Title: Human pulmonary and radial artery plasma metabolites across exercise stages in connective tissue disease with suspected pulmonary arterial hypertension

Adults with connective tissue disease and suspected or established pulmonary arterial hypertension underwent right heart catheterization while exercising on a cycle ergometer. Plasma was drawn at the same moment from the pulmonary artery, which carries mixed venous blood entering the lungs, and from the radial artery, which carries blood that has passed through the lungs. Samples were taken at rest, during resistance-free pedaling, at symptom-limited peak exercise and two minutes into recovery. Polar metabolites were then profiled by untargeted liquid chromatography–mass spectrometry in negative ion mode.

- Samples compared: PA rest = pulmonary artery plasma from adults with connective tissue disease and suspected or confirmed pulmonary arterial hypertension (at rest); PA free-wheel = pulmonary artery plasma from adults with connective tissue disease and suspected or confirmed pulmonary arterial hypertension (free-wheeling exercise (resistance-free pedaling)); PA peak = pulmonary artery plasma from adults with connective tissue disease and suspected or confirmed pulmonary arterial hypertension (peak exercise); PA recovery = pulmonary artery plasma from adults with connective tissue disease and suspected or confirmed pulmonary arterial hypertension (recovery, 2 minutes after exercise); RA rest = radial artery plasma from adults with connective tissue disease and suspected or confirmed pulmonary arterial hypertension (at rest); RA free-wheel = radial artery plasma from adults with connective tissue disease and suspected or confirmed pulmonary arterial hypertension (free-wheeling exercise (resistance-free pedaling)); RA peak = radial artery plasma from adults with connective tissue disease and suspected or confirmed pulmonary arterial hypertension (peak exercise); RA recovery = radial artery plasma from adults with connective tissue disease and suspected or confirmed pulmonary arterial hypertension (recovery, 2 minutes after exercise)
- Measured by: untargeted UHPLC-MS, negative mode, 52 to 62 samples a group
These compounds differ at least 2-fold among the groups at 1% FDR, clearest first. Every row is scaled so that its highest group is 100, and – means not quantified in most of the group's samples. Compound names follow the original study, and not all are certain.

Metabolite,PA rest,PA free-wheel,PA peak,PA recovery,RA rest,RA free-wheel,RA peak,RA recovery
Lactic acid,21,34,87,94,21,32,90,100
Pyruvic acid,33,47,84,100,32,46,83,97
Succinic acid,39,49,95,96,40,49,98,100
Malic acid,47,51,83,100,49,56,86,100
2-Phosphoglyceric acid or 3-Phosphoglyceric acid,43,35,36,43,74,100,86,74

Lactate, pyruvate, succinate and malate climb sharply at peak exercise and stay high or rise slightly further two minutes into recovery, with similar patterns in both vessels. This fits glycolytic and TCA-cycle output from working skeletal muscle. Phosphoglycerate behaves differently: it is consistently higher in radial than in pulmonary artery plasma at every stage, which suggests net release across the pulmonary circulation.